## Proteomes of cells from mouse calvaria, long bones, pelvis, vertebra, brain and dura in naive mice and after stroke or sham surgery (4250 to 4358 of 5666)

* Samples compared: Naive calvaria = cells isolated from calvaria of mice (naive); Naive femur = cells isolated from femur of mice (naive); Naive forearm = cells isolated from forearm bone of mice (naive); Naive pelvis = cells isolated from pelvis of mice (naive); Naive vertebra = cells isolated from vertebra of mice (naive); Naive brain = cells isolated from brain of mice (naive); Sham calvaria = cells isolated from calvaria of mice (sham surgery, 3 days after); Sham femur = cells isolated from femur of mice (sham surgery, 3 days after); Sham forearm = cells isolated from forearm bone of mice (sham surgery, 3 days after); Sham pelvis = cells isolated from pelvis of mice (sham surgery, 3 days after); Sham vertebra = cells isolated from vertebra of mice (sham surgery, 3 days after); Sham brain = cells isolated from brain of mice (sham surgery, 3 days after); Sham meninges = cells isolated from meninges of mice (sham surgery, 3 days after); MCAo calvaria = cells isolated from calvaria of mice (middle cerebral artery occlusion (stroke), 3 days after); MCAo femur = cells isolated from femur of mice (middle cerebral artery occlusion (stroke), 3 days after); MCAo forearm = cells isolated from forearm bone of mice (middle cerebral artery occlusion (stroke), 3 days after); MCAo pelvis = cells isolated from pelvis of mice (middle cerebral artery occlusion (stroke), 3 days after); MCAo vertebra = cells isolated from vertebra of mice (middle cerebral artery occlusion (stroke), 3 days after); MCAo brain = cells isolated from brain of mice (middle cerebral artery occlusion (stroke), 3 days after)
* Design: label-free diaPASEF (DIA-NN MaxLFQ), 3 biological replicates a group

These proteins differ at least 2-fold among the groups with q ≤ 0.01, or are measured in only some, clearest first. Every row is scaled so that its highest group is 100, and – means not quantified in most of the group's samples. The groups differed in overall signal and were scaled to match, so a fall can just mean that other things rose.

symbol	name	Naive calvaria	Naive femur	Naive forearm	Naive pelvis	Naive vertebra	Naive brain	Sham calvaria	Sham femur	Sham forearm	Sham pelvis	Sham vertebra	Sham brain	Sham meninges	MCAo calvaria	MCAo femur	MCAo forearm	MCAo pelvis	MCAo vertebra	MCAo brain
Trappc2	Trafficking protein particle complex subunit 2	–	43	33	46	36	81	–	28	23	42	34	97	–	–	–	75	67	–	100
Exoc4	Exocyst complex component 4	67	47	55	42	56	100	–	47	48	48	47	85	–	48	75	53	50	61	77
Phactr3	Phosphatase and actin regulator 3	–	–	–	–	–	45	–	–	–	–	–	100	–	–	–	–	–	–	69
Psmg4	Proteasome assembly chaperone 4	–	71	100	73	–	–	–	31	65	35	35	–	–	–	–	62	68	40	–
Alox5	Polyunsaturated fatty acid 5-lipoxygenase	87	42	53	54	58	–	100	68	71	70	72	–	33	77	53	54	70	72	–
Nkap	NF-kappa-B-activating protein	–	100	43	73	–	–	–	60	59	57	26	–	–	–	54	–	41	–	–
Idh1	Isocitrate dehydrogenase [NADP] cytoplasmic	67	74	77	84	80	59	69	88	83	90	84	73	42	87	60	100	94	86	77
Nup88	Nuclear pore complex protein Nup88	100	70	91	77	70	53	99	90	96	84	75	53	80	74	97	71	84	77	41
Mylk2	Myosin light chain kinase 2, skeletal/cardiac muscle	–	–	–	50	100	–	–	–	34	51	88	–	–	–	–	–	–	96	–
Cenph	Centromere protein H	23	48	46	39	30	–	49	48	38	68	62	–	26	–	100	51	44	43	–
Nfyc	Nuclear transcription factor Y subunit gamma	100	85	89	86	78	–	40	86	44	60	37	–	–	81	43	83	98	66	–
Tmlhe	Trimethyllysine dioxygenase, mitochondrial	–	–	–	–	53	26	–	–	29	–	31	–	100	–	–	–	–	32	–
Mpp1	55 kDa erythrocyte membrane protein	69	100	86	100	83	39	62	84	82	87	73	54	50	55	58	82	69	60	45
Pdcd6ip	Programmed cell death 6-interacting protein	67	98	87	92	80	66	68	80	77	81	71	60	47	65	62	100	87	71	76
Commd1	COMM domain-containing protein 1	–	50	48	51	52	39	–	47	34	45	38	51	–	100	–	57	53	58	76
9530053A07Rik	RIKEN cDNA 9530053A07 gene	100	–	–	–	–	12	–	21	–	18	19	–	–	–	–	–	36	–	–
Mrps27	Small ribosomal subunit protein mS27	95	46	53	48	85	100	60	60	50	57	72	85	91	69	75	48	52	78	71
Txnl1	Thioredoxin-like protein 1	62	85	87	83	63	44	90	95	93	100	79	90	38	60	82	85	72	54	59
Coa3	Cytochrome c oxidase assembly factor 3 homolog, mitochondrial	–	46	40	43	82	81	–	45	38	53	33	77	57	–	56	42	36	49	100
Mustn1	Musculoskeletal embryonic nuclear protein 1	–	–	–	–	31	–	–	–	–	24	63	–	–	–	–	26	36	100	–
Sik3	Serine/threonine-protein kinase SIK3	–	–	–	–	–	100	–	–	–	–	–	76	–	–	–	20	21	–	57
Apoa4	Apolipoprotein A-IV	53	38	33	38	64	–	100	45	39	42	55	–	67	51	43	31	37	63	–
Hgsnat	Heparan-alpha-glucosaminide N-acetyltransferase	57	–	28	30	32	–	–	39	23	28	37	–	–	100	29	40	46	44	–
Wdr91	WD repeat-containing protein 91	61	48	46	46	39	41	–	40	52	47	48	67	–	35	100	35	43	34	59
Strap	Serine-threonine kinase receptor-associated protein	71	77	80	77	69	72	83	81	77	73	68	62	39	67	82	100	82	71	70
Csf1r	Macrophage colony-stimulating factor 1 receptor	68	44	29	45	61	–	–	70	47	60	84	–	–	–	90	75	100	91	–
Get4	Golgi to ER traffic protein 4 homolog	70	53	58	51	47	77	54	33	41	37	25	47	55	37	100	47	48	52	49
Slc25a46	Mitochondrial outer membrane protein SLC25A46	–	–	–	–	–	100	–	–	–	–	39	92	–	–	–	–	–	28	59
Prkag2	5'-AMP-activated protein kinase subunit gamma-2	–	–	–	–	–	100	–	–	–	–	–	26	–	–	–	–	–	–	33
Exosc4	Exosome complex component RRP41	36	43	42	44	37	–	51	35	42	39	37	18	–	40	100	32	49	41	–
Kcnc1	Voltage-gated potassium channel KCNC1	–	–	–	–	–	100	–	–	–	–	22	87	–	–	–	–	–	–	70
Mpeg1	Macrophage-expressed gene 1 protein	66	52	60	52	61	–	54	64	49	54	63	–	–	77	100	54	70	86	–
Vac14	Protein VAC14 homolog	81	55	62	56	57	93	48	56	50	53	55	88	–	100	52	63	71	63	79
Mta1	Metastasis-associated protein MTA1	–	40	47	37	43	29	–	55	45	47	45	25	–	–	100	55	41	36	–
Emilin2	EMILIN-2	42	69	62	59	55	–	100	94	92	89	75	–	–	64	57	95	89	76	–
Ppp1r9a	Protein phosphatase 1, regulatory subunit 9A	–	–	–	–	–	54	–	–	–	–	–	83	–	–	–	–	–	–	100
Homer3	Homer protein homolog 3	–	80	88	100	–	–	–	81	70	28	–	–	–	–	–	55	–	85	–
Nhsl2	NHS-like protein 2	42	72	66	73	66	31	62	76	100	74	61	37	–	59	72	73	59	50	36
Pdcd6	Programmed cell death protein 6	66	51	57	58	65	100	55	50	59	58	64	64	72	39	39	45	53	53	97
Stat5a/Stat5b	Signal transducer and activator of transcription 5A	100	71	86	77	69	–	67	76	81	70	78	–	–	84	54	87	89	88	–
Znf771	Zinc finger protein 771	–	–	–	–	–	–	–	–	22	–	–	100	–	–	–	–	–	–	–
Ermap	Erythroid membrane-associated protein	77	100	67	89	73	–	–	49	42	42	48	–	–	–	27	46	46	61	–
Cebpz	CCAAT/enhancer-binding protein zeta	45	57	52	44	–	–	–	75	48	48	40	–	–	–	100	24	45	47	–
Prkcsh	Glucosidase 2 subunit beta	50	95	85	93	85	44	50	100	79	90	70	50	62	59	34	95	79	51	85
Slc27a4	Long-chain fatty acid transport protein 4	44	45	41	47	51	100	64	60	54	56	52	96	64	53	46	51	62	67	57
Tia1	Cytotoxic granule associated RNA binding protein TIA1	–	27	35	26	17	–	–	22	27	24	22	–	–	60	100	27	27	23	–
Ccna2	Cyclin-A2	–	44	39	39	29	–	–	92	100	62	55	–	–	–	59	67	36	29	–
Eif2ak2	Interferon-induced, double-stranded RNA-activated protein kinase	31	56	47	50	40	44	–	47	52	43	41	–	–	–	100	45	42	36	–
Cav2	Caveolin-2	–	–	–	–	36	–	–	–	–	–	34	–	100	–	–	–	–	25	–
Cope	Coatomer subunit epsilon	95	81	87	75	83	38	79	71	68	76	76	48	72	98	32	88	100	90	49
Bcam	Basal cell adhesion molecule	–	–	–	–	12	13	–	–	–	–	13	100	–	–	–	–	–	11	9
Ddhd1	Phospholipase DDHD1	–	–	34	31	–	46	–	53	87	75	100	65	–	–	51	53	–	–	43
Dhrs11	Dehydrogenase/reductase SDR family member 11	77	92	71	89	63	–	55	67	60	66	41	–	48	100	68	86	68	52	–
Xdh	Xanthine dehydrogenase/oxidase	84	61	68	67	70	–	72	72	68	64	75	–	41	100	64	85	98	92	–
Cpeb4	Cytoplasmic polyadenylation element-binding protein 4	–	58	44	52	43	35	–	41	61	41	–	22	–	–	–	–	100	–	27
Pclaf	PCNA-associated factor	–	70	56	66	34	–	–	54	68	63	49	–	–	–	100	59	56	41	–
Atg13	Autophagy-related protein 13	–	–	–	–	–	49	–	23	30	–	–	100	–	–	–	–	–	–	95
Thada	tRNA (32-2'-O)-methyltransferase regulator THADA	61	84	65	74	57	31	–	41	61	61	39	–	–	–	100	58	47	41	–
Bst2	Bone marrow stromal antigen 2	42	100	84	97	77	–	46	62	53	52	50	–	60	34	36	68	46	33	–
Ctps1	CTP synthase 1	63	56	56	55	47	39	63	56	51	47	43	42	–	64	100	52	58	55	29
Nub1	NEDD8 ultimate buster 1	–	67	64	59	56	–	100	50	64	44	54	–	–	94	56	59	64	54	29
Mvk	Mevalonate kinase	–	–	–	–	–	81	–	47	25	–	37	100	–	–	29	–	–	–	95
Rgn	Regucalcin	78	–	–	17	–	–	87	–	–	17	–	29	68	100	–	–	29	39	–
Smarcd1	SWI/SNF-related matrix-associated actin-dependent regulator of chromatin subfamily D member 1	–	66	72	70	85	66	–	62	63	68	37	43	–	–	100	33	–	–	–
Rbm15b	Putative RNA-binding protein 15B	100	67	86	76	87	39	68	80	42	59	48	55	85	46	37	69	64	59	33
Mtmr10	Myotubularin-related protein 10	36	64	–	69	44	100	–	–	–	–	–	–	–	–	–	34	–	–	35
Sec16a	Protein transport protein Sec16A	46	63	59	54	57	40	–	54	65	65	44	49	–	–	100	50	47	52	26
Ctu1	Cytoplasmic tRNA 2-thiolation protein 1	–	24	25	30	36	–	–	36	28	27	36	100	–	62	49	45	42	–	–
Ehd1	EH domain-containing protein 1	66	86	85	84	79	50	74	100	97	85	80	59	59	75	67	85	88	77	64
Gabrd	Gamma-aminobutyric acid receptor subunit delta	–	–	–	–	–	100	–	–	–	–	–	51	–	–	–	–	–	–	38
Btbd8	BTB/POZ domain-containing protein 8	–	–	38	–	–	35	–	–	–	–	–	100	–	–	–	–	–	–	73
Lmf2	Lipase maturation factor 2	–	–	36	28	57	31	–	22	27	–	27	–	100	–	–	–	–	41	–
Prkcq	Protein kinase C theta type	–	–	–	–	–	–	–	–	32	–	49	–	–	–	–	–	–	100	–
Ptcd3	Small ribosomal subunit protein mS39	59	49	63	61	100	72	51	52	59	71	72	77	72	29	90	46	60	89	57
Ppp4r3a	Serine/threonine-protein phosphatase 4 regulatory subunit 3A	56	46	50	49	32	–	–	41	49	50	40	–	–	61	100	44	54	45	–
Pgrmc2	Membrane-associated progesterone receptor component 2	56	63	79	58	70	72	–	85	75	79	65	88	90	56	80	37	43	42	100
Elf1	ETS-related transcription factor Elf-1	–	40	–	34	27	22	–	41	44	41	25	–	–	–	–	–	37	–	100
Sgce	Epsilon-sarcoglycan	–	–	–	–	–	–	–	–	–	–	23	–	100	–	–	–	–	–	–
Mindy2	Ubiquitin carboxyl-terminal hydrolase MINDY-2	–	61	48	39	46	50	–	52	66	53	67	100	–	–	43	72	56	24	96
Fryl	FRY-like transcription coactivator	100	70	78	74	64	57	53	66	59	60	53	40	–	73	82	66	84	65	41
Itgb2l	Integrin beta-2-like protein	51	64	60	63	63	–	60	86	92	100	90	–	–	48	42	68	75	49	–
Mrpl49	Large ribosomal subunit protein mL49	32	48	34	51	57	52	27	65	44	48	54	85	–	–	–	45	25	80	100
Gfm1	Elongation factor G, mitochondrial	56	67	60	68	100	78	49	64	64	81	100	80	47	65	76	68	72	82	55
Sort1	Sortilin	51	51	53	47	58	77	55	75	70	72	63	89	–	55	64	67	67	53	100
Phf20	PHD finger protein 20	–	90	74	65	54	–	–	100	68	57	37	–	–	–	–	79	52	32	–
Abhd14b	Putative protein-lysine deacylase ABHD14B	65	40	53	39	51	51	62	38	39	41	46	50	100	69	40	35	49	52	50
Ttpal	Alpha-tocopherol transfer protein-like	–	–	43	40	30	98	–	38	–	45	–	100	–	–	–	–	–	–	64
Armt1	Damage-control phosphatase ARMT1	62	53	49	56	41	64	39	41	47	44	46	66	–	41	100	39	50	45	56
Mob3a	MOB kinase activator 3A	46	49	62	53	43	–	91	76	100	76	69	–	–	59	61	52	49	43	–
Vps26c	Vacuolar protein sorting-associated protein 26C	17	13	16	11	–	–	–	64	27	–	–	–	–	–	–	–	15	100	–
Cnpy2	Protein canopy homolog 2	52	57	51	50	52	29	59	67	77	72	88	63	100	53	41	54	53	38	57
Pstpip2	Proline-serine-threonine phosphatase-interacting protein 2	35	63	55	59	53	–	100	83	85	92	75	–	–	49	43	72	54	48	–
Sult4a1	Sulfotransferase 4A1	–	–	–	–	–	100	–	–	–	–	–	46	–	–	–	–	–	–	73
Tdrkh	Tudor and KH domain-containing protein	–	–	–	–	–	79	–	–	–	–	34	100	–	–	–	–	–	–	85
Khdrbs3	KH domain-containing, RNA-binding, signal transduction-associated protein 3	–	29	–	–	–	66	–	–	–	–	–	75	–	–	–	–	–	–	100
Rufy1	RUN and FYVE domain-containing protein 1	88	88	91	73	80	35	100	89	91	89	81	57	–	69	99	85	84	79	50
Cd14	Monocyte differentiation antigen CD14	–	43	41	54	38	–	–	42	38	61	41	–	–	–	100	42	42	43	22
Gpx4	Phospholipid hydroperoxide glutathione peroxidase GPX4	77	58	68	62	59	80	100	72	69	70	83	46	64	100	77	72	58	74	64
Lhpp	Phospholysine phosphohistidine inorganic pyrophosphate phosphatase	–	–	–	–	–	51	–	–	–	–	–	82	–	–	–	28	–	–	100
Atpaf2	ATP synthase mitochondrial F1 complex assembly factor 2	–	–	23	51	56	34	–	–	–	–	100	34	–	66	–	37	35	53	28
Fgf12	Fibroblast growth factor 12	–	–	–	–	–	100	–	–	–	–	–	45	–	–	–	–	–	–	68
Chi3l1	Chitinase-3-like protein 1	100	79	95	93	95	–	82	80	77	83	82	–	–	71	80	78	96	93	–
Clptm1	Putative lipid scramblase CLPTM1	56	39	39	43	54	73	–	66	79	66	83	83	100	97	98	54	66	74	72
Efnb2	Ephrin-B2	–	–	–	–	–	47	–	–	–	–	–	85	–	–	–	–	–	–	100
Pex1	Peroxisomal ATPase PEX1	89	76	82	72	99	33	39	84	60	100	72	86	87	98	43	93	83	91	34
Q3TEI4	Uncharacterized protein C15orf39 homolog	–	–	–	–	–	81	–	21	–	–	49	–	–	–	–	–	–	–	100
Rngtt	mRNA-capping enzyme	51	61	54	60	52	–	72	48	41	52	26	–	–	–	100	43	49	34	–
Mcts1	Malignant T-cell-amplified sequence 1	94	–	–	60	–	54	–	100	–	–	34	61	–	53	–	20	34	28	33
Vps36	Vacuolar protein-sorting-associated protein 36	61	48	52	48	40	55	46	33	43	37	30	32	–	59	100	58	57	49	31